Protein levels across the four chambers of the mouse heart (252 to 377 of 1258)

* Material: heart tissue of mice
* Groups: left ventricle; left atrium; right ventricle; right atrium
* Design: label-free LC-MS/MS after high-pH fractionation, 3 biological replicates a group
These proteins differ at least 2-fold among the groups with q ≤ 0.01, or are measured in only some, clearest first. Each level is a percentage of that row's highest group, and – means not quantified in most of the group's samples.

* Sgce (Epsilon-sarcoglycan) [left ventricle = –, left atrium = 62, right ventricle = 14, right atrium = 100]
* Gng12 (Guanine nucleotide-binding protein G(I)/G(S)/G(O) subunit gamma-12) [left ventricle = 100, left atrium = 22, right ventricle = 90, right atrium = 27]
* Slc25a13 (Electrogenic aspartate/glutamate antiporter SLC25A13, mitochondrial) [left ventricle = 32, left atrium = 24, right ventricle = 100, right atrium = 22]
* Cemip2 (Cell surface hyaluronidase) [left ventricle = 13, left atrium = 74, right ventricle = 21, right atrium = 100]
* Ergic1 (Endoplasmic reticulum-Golgi intermediate compartment protein 1) [left ventricle = 27, left atrium = 100, right ventricle = 18, right atrium = 75]
* Rpn2 (Dolichyl-diphosphooligosaccharide--protein glycosyltransferase subunit 2) [left ventricle = 18, left atrium = 90, right ventricle = 56, right atrium = 100]
* Nt5e (5'-nucleotidase) [left ventricle = 17, left atrium = 97, right ventricle = 27, right atrium = 100]
* Taco1 (Translational activator of cytochrome c oxidase 1) [left ventricle = 100, left atrium = 45, right ventricle = 97, right atrium = 33]
* Mrpl12 (Large ribosomal subunit protein bL12m) [left ventricle = 70, left atrium = 43, right ventricle = 100, right atrium = 22]
* Atp5if1 (ATPase inhibitor, mitochondrial) [left ventricle = 100, left atrium = 42, right ventricle = 90, right atrium = 25]
* Etfb (Electron transfer flavoprotein subunit beta) [left ventricle = 83, left atrium = 35, right ventricle = 100, right atrium = 33]
* Aldh5a1 (Succinate-semialdehyde dehydrogenase, mitochondrial) [left ventricle = 100, left atrium = 39, right ventricle = 90, right atrium = 34]
* Dhx9 (DEAH (Asp-Glu-Ala-His) box polypeptide 9) [left ventricle = 25, left atrium = 93, right ventricle = 25, right atrium = 100]
* Cog4 (Conserved oligomeric Golgi complex subunit 4) [left ventricle = 25, left atrium = 83, right ventricle = 46, right atrium = 100]
* Ppp1r1b (Protein phosphatase 1 regulatory subunit 1B) [left ventricle = –, left atrium = 100, right ventricle = –, right atrium = 18]
* Cbr4 (3-oxoacyl-[acyl-carrier-protein] reductase) [left ventricle = 99, left atrium = 31, right ventricle = 100, right atrium = 31]
* Afg3l2 (Mitochondrial inner membrane m-AAA protease component AFG3L2) [left ventricle = 100, left atrium = 36, right ventricle = 86, right atrium = 37]
* Rmnd1 (Required for meiotic nuclear division protein 1 homolog) [left ventricle = 19, left atrium = 100, right ventricle = 55, right atrium = 66]
* Hsd17b8 ((3R)-3-hydroxyacyl-CoA dehydrogenase) [left ventricle = 87, left atrium = 30, right ventricle = 100, right atrium = 37]
* Tsn (Translin) [left ventricle = 25, left atrium = 63, right ventricle = 38, right atrium = 100]
* Clu (Clusterin) [left ventricle = 28, left atrium = 81, right ventricle = 25, right atrium = 100]
* Scrn1 (Secernin-1) [left ventricle = 19, left atrium = 50, right ventricle = 21, right atrium = 100]
* Pcca (Propionyl-CoA carboxylase alpha chain, mitochondrial) [left ventricle = 87, left atrium = 38, right ventricle = 100, right atrium = 33]
* Col1a2 (Collagen alpha-2(I) chain) [left ventricle = 14, left atrium = 63, right ventricle = 10, right atrium = 100]
* Gstt1 (Glutathione S-transferase theta-1) [left ventricle = 23, left atrium = 89, right ventricle = 37, right atrium = 100]
* Slc25a42 (Mitochondrial coenzyme A transporter SLC25A42) [left ventricle = 58, left atrium = 27, right ventricle = 100, right atrium = 24]
* Slirp (SRA stem-loop-interacting RNA-binding protein, mitochondrial) [left ventricle = 100, left atrium = 32, right ventricle = 83, right atrium = 25]
* Slc25a22 (Mitochondrial glutamate carrier 1) [left ventricle = 92, left atrium = 44, right ventricle = 100, right atrium = 28]
* Phb1 (Prohibitin 1) [left ventricle = 100, left atrium = 40, right ventricle = 88, right atrium = 33]
* Tnpo3 (Transportin-3) [left ventricle = 20, left atrium = 93, right ventricle = 27, right atrium = 100]
* Col15a1 (Collagen alpha-1(XV) chain) [left ventricle = 20, left atrium = 100, right ventricle = 28, right atrium = 80]
* Tmed9 (Transmembrane emp24 domain-containing protein 9) [left ventricle = 20, left atrium = 100, right ventricle = 41, right atrium = 94]
* Mrps21 (Small ribosomal subunit protein bS21m) [left ventricle = 100, left atrium = 30, right ventricle = 63, right atrium = 20]
* Tango2 (Transport and Golgi organization 2 homolog) [left ventricle = 100, left atrium = 31, right ventricle = 90, right atrium = 28]
* Ano10 (Anoctamin-10) [left ventricle = 18, left atrium = 76, right ventricle = 26, right atrium = 100]
* Col6a1 (Collagen alpha-1(VI) chain) [left ventricle = 25, left atrium = 68, right ventricle = 32, right atrium = 100]
* Mup10 (major urinary protein 10) [left ventricle = 12, left atrium = 90, right ventricle = 32, right atrium = 100]
* Mon2 (Protein MON2 homolog) [left ventricle = 22, left atrium = 80, right ventricle = 28, right atrium = 100]
* Pgm5 (Phosphoglucomutase-like protein 5) [left ventricle = 28, left atrium = 100, right ventricle = 48, right atrium = 86]
* Decr1 (2,4-dienoyl-CoA reductase [(3E)-enoyl-CoA-producing], mitochondrial) [left ventricle = 100, left atrium = 37, right ventricle = 94, right atrium = 35]
* Acta2/Actg2 (Actin, aortic smooth muscle) [left ventricle = 100, left atrium = 10, right ventricle = 70, right atrium = 58]
* Echdc2 (Enoyl-CoA hydratase domain-containing protein 2, mitochondrial) [left ventricle = 92, left atrium = 30, right ventricle = 100, right atrium = 43]
* Ngp (Neutrophilic granule protein) [left ventricle = 24, left atrium = 14, right ventricle = 72, right atrium = 100]
* Hspa9 (Stress-70 protein, mitochondrial) [left ventricle = 100, left atrium = 44, right ventricle = 85, right atrium = 38]
* Vim (Vimentin) [left ventricle = 30, left atrium = 87, right ventricle = 40, right atrium = 100]
* Fahd1 (Oxaloacetate tautomerase FAHD1, mitochondrial) [left ventricle = 99, left atrium = 26, right ventricle = 100, right atrium = 30]
* Cox6a1 (Cytochrome c oxidase subunit 6A1, mitochondrial) [left ventricle = 100, left atrium = 15, right ventricle = 92, right atrium = 44]
* Mlec (Malectin) [left ventricle = 24, left atrium = 88, right ventricle = 38, right atrium = 100]
* Cab39 (Calcium-binding protein 39) [left ventricle = 27, left atrium = 100, right ventricle = 96, right atrium = 94]
* Cryl1 (Lambda-crystallin homolog) [left ventricle = 27, left atrium = 100, right ventricle = 42, right atrium = 92]
* Acot13 (Acyl-coenzyme A thioesterase 13) [left ventricle = 100, left atrium = 25, right ventricle = 98, right atrium = 28]
* Acaa2 (3-ketoacyl-CoA thiolase, mitochondrial) [left ventricle = 91, left atrium = 38, right ventricle = 100, right atrium = 34]
* Cers4 (Ceramide synthase 4) [left ventricle = 21, left atrium = 100, right ventricle = 38, right atrium = 66]
* Impa2 (Inositol monophosphatase 2) [left ventricle = 100, left atrium = 28, right ventricle = 90, right atrium = 28]
* Pter (N-acetyltaurine hydrolase) [left ventricle = 83, left atrium = 33, right ventricle = 100, right atrium = 29]
* Gpx3 (Glutathione peroxidase 3) [left ventricle = 25, left atrium = 82, right ventricle = 31, right atrium = 100]
* Uqcc2 (Ubiquinol-cytochrome c reductase complex assembly factor 2) [left ventricle = 100, left atrium = 40, right ventricle = 79, right atrium = 30]
* Coa7 (Cytochrome c oxidase assembly factor 7) [left ventricle = 100, left atrium = 35, right ventricle = 89, right atrium = 30]
* Plcd3 (1-phosphatidylinositol 4,5-bisphosphate phosphodiesterase delta-3) [left ventricle = 26, left atrium = 69, right ventricle = 25, right atrium = 100]
* Ly6g6f (lymphocyte antigen 6 complex, locus G6F) [left ventricle = 30, left atrium = 18, right ventricle = 27, right atrium = 100]
* Dsc2 (Desmocollin-2) [left ventricle = 23, left atrium = 100, right ventricle = 40, right atrium = 72]
* Trip10 (Cdc42-interacting protein 4) [left ventricle = 100, left atrium = 37, right ventricle = 85, right atrium = 30]
* Golim4 (Golgi integral membrane protein 4) [left ventricle = 13, left atrium = 100, right ventricle = 41, right atrium = 89]
* Prune2 (Protein prune homolog 2) [left ventricle = 100, left atrium = 22, right ventricle = 55, right atrium = 12]
* Vwf (Von Willebrand factor homolog) [left ventricle = 25, left atrium = 53, right ventricle = 28, right atrium = 100]
* Icam1 (Intercellular adhesion molecule 1) [left ventricle = 26, left atrium = 77, right ventricle = 33, right atrium = 100]
* Sec22b (Vesicle-trafficking protein SEC22b) [left ventricle = 42, left atrium = 80, right ventricle = 33, right atrium = 100]
* Gatd3 (Glutamine amidotransferase-like class 1 domain-containing protein 3, mitochondrial) [left ventricle = 95, left atrium = 34, right ventricle = 100, right atrium = 39]
* Ndufs5 (NADH dehydrogenase [ubiquinone] iron-sulfur protein 5) [left ventricle = 52, left atrium = 33, right ventricle = 100, right atrium = 28]
* Hscb (HscB iron-sulfur cluster co-chaperone homolog (E. coli)) [left ventricle = 100, left atrium = 28, right ventricle = 78, right atrium = 26]
* Hsd17b10 (hydroxysteroid (17-beta) dehydrogenase 10) [left ventricle = 76, left atrium = 37, right ventricle = 100, right atrium = 34]
* Idh3g (Isocitrate dehydrogenase [NAD] subunit gamma 1, mitochondrial) [left ventricle = 100, left atrium = 47, right ventricle = 92, right atrium = 39]
* Idh3b (isocitrate dehydrogenase 3 (NAD+) beta) [left ventricle = 99, left atrium = 39, right ventricle = 100, right atrium = 40]
* Ptpa (Serine/threonine-protein phosphatase 2A activator) [left ventricle = 27, left atrium = 69, right ventricle = 48, right atrium = 100]
* Atp5f1c (ATP synthase F(1) complex subunit gamma, mitochondrial) [left ventricle = 83, left atrium = 33, right ventricle = 100, right atrium = 31]
* Tmsb4x (Thymosin beta-4) [left ventricle = 64, left atrium = 31, right ventricle = 100, right atrium = 54]
* Trappc3 (Trafficking protein particle complex subunit 3) [left ventricle = 27, left atrium = 87, right ventricle = 58, right atrium = 100]
* Uchl3/Uchl4 (Ubiquitin carboxyl-terminal hydrolase isozyme L3) [left ventricle = 100, left atrium = 37, right ventricle = 73, right atrium = 29]
* Krt8 (Keratin, type II cytoskeletal 8) [left ventricle = 27, left atrium = 100, right ventricle = 15, right atrium = 62]
* Lmod2 (Leiomodin-2) [left ventricle = 19, left atrium = 83, right ventricle = 48, right atrium = 100]
* Vps26a (Vacuolar protein sorting-associated protein 26A) [left ventricle = 26, left atrium = 100, right ventricle = 60, right atrium = 85]
* Tbl1x (F-box-like/WD repeat-containing protein TBL1X) [left ventricle = 29, left atrium = 92, right ventricle = 29, right atrium = 100]
* Ubr2 (E3 ubiquitin-protein ligase UBR2) [left ventricle = 29, left atrium = 100, right ventricle = 38, right atrium = 98]
* Rps15 (Small ribosomal subunit protein uS19) [left ventricle = 100, left atrium = 30, right ventricle = 64, right atrium = 32]
* Crlf3 (Cytokine receptor-like factor 3) [left ventricle = 28, left atrium = 90, right ventricle = 29, right atrium = 100]
* Parva (Alpha-parvin) [left ventricle = 27, left atrium = 94, right ventricle = 55, right atrium = 100]
* Myo1c (Unconventional myosin-Ic) [left ventricle = 21, left atrium = 97, right ventricle = 52, right atrium = 100]
* Tars3 (Threonine--tRNA ligase 2, cytoplasmic) [left ventricle = 100, left atrium = 49, right ventricle = 81, right atrium = 32]
* Atp5mj (ATP synthase F(0) complex subunit j, mitochondrial) [left ventricle = 91, left atrium = 14, right ventricle = 100, right atrium = 15]
* Nudt7 (Peroxisomal coenzyme A diphosphatase NUDT7) [left ventricle = 90, left atrium = 33, right ventricle = 100, right atrium = 33]
* Palm (Paralemmin-1) [left ventricle = 33, left atrium = 88, right ventricle = 33, right atrium = 100]
* Ak3 (GTP:AMP phosphotransferase AK3, mitochondrial) [left ventricle = 100, left atrium = 36, right ventricle = 84, right atrium = 35]
* Prph (peripherin) [left ventricle = 19, left atrium = 53, right ventricle = 34, right atrium = 100]
* Tm9sf4 (Transmembrane 9 superfamily member 4) [left ventricle = 15, left atrium = 97, right ventricle = 20, right atrium = 100]
* Cdh11 (Cadherin-11) [left ventricle = –, left atrium = 70, right ventricle = 13, right atrium = 100]
* Fabp3 (Fatty acid-binding protein, heart) [left ventricle = 100, left atrium = 33, right ventricle = 98, right atrium = 37]
* Dcn (Decorin) [left ventricle = 23, left atrium = 45, right ventricle = 51, right atrium = 100]
* Ica1 (Islet cell autoantigen 1) [left ventricle = 36, left atrium = 100, right ventricle = 16, right atrium = 75]
* Arfgap3 (ADP-ribosylation factor GTPase activating protein 3) [left ventricle = 39, left atrium = 100, right ventricle = 25, right atrium = 92]
* Aldh4a1 (Delta-1-pyrroline-5-carboxylate dehydrogenase, mitochondrial) [left ventricle = 90, left atrium = 38, right ventricle = 100, right atrium = 34]
* Hibadh (3-hydroxyisobutyrate dehydrogenase, mitochondrial) [left ventricle = 97, left atrium = 37, right ventricle = 100, right atrium = 33]
* Rpl37a (Large ribosomal subunit protein eL43) [left ventricle = 100, left atrium = 29, right ventricle = 59, right atrium = 32]
* Chrm2 (Muscarinic acetylcholine receptor M2) [left ventricle = 21, left atrium = 100, right ventricle = 24, right atrium = 88]
* Fkbp3 (Peptidyl-prolyl cis-trans isomerase FKBP3) [left ventricle = 100, left atrium = 40, right ventricle = 89, right atrium = 27]
* Gna13 (Guanine nucleotide-binding protein subunit alpha-13) [left ventricle = 29, left atrium = 89, right ventricle = 47, right atrium = 100]
* Mrps10 (mitochondrial ribosomal protein S10) [left ventricle = 100, left atrium = 32, right ventricle = 98, right atrium = 26]
* Atp5mg (ATP synthase F(0) complex subunit g, mitochondrial) [left ventricle = 100, left atrium = 37, right ventricle = 96, right atrium = 30]
* Chchd7 (Coiled-coil-helix-coiled-coil-helix domain-containing protein 7) [left ventricle = 78, left atrium = 37, right ventricle = 100, right atrium = 33]
* Reck (Reversion-inducing cysteine-rich protein with Kazal motifs) [left ventricle = 20, left atrium = 100, right ventricle = 20, right atrium = 75]
* Psmd8 (26S proteasome non-ATPase regulatory subunit 8) [left ventricle = 32, left atrium = 97, right ventricle = 98, right atrium = 100]
* Myadm (Myeloid-associated differentiation marker) [left ventricle = 49, left atrium = 100, right ventricle = 21, right atrium = 90]
* Ndrg2 (Protein NDRG2) [left ventricle = 92, left atrium = 36, right ventricle = 100, right atrium = 32]
* Arf4 (ADP-ribosylation factor 4) [left ventricle = 16, left atrium = 100, right ventricle = 21, right atrium = 74]
* Acat1 (Acetyl-CoA acetyltransferase, mitochondrial) [left ventricle = 100, left atrium = 37, right ventricle = 100, right atrium = 38]
* Nnt (nicotinamide nucleotide transhydrogenase) [left ventricle = 85, left atrium = 34, right ventricle = 100, right atrium = 29]
* Mix23 (Protein MIX23) [left ventricle = 86, left atrium = 37, right ventricle = 100, right atrium = 34]
* Carm1 (Histone-arginine methyltransferase CARM1) [left ventricle = 24, left atrium = 73, right ventricle = 46, right atrium = 100]
* Coq8a (Atypical kinase COQ8A, mitochondrial) [left ventricle = 100, left atrium = 54, right ventricle = 88, right atrium = 33]
* Rab2a (Ras-related protein Rab-2A) [left ventricle = 21, left atrium = 100, right ventricle = 50, right atrium = 98]
* Dld (Dihydrolipoyl dehydrogenase, mitochondrial) [left ventricle = 90, left atrium = 43, right ventricle = 100, right atrium = 35]
* Fbxo40 (F-box only protein 40) [left ventricle = 100, left atrium = 47, right ventricle = 84, right atrium = 29]
* Bckdha (branched chain ketoacid dehydrogenase E1, alpha polypeptide) [left ventricle = 94, left atrium = 39, right ventricle = 100, right atrium = 33]
* Tm9sf3 (transmembrane 9 superfamily member 3) [left ventricle = 24, left atrium = 100, right ventricle = 36, right atrium = 87]
* Aldh16a1 (aldehyde dehydrogenase 16 family, member A1) [left ventricle = 27, left atrium = 73, right ventricle = 21, right atrium = 100]
* Inmt (Indolethylamine N-methyltransferase) [left ventricle = 19, left atrium = 100, right ventricle = 25, right atrium = 54]
* Ppip5k2 (diphosphoinositol pentakisphosphate kinase 2) [left ventricle = 73, left atrium = 38, right ventricle = 100, right atrium = 30]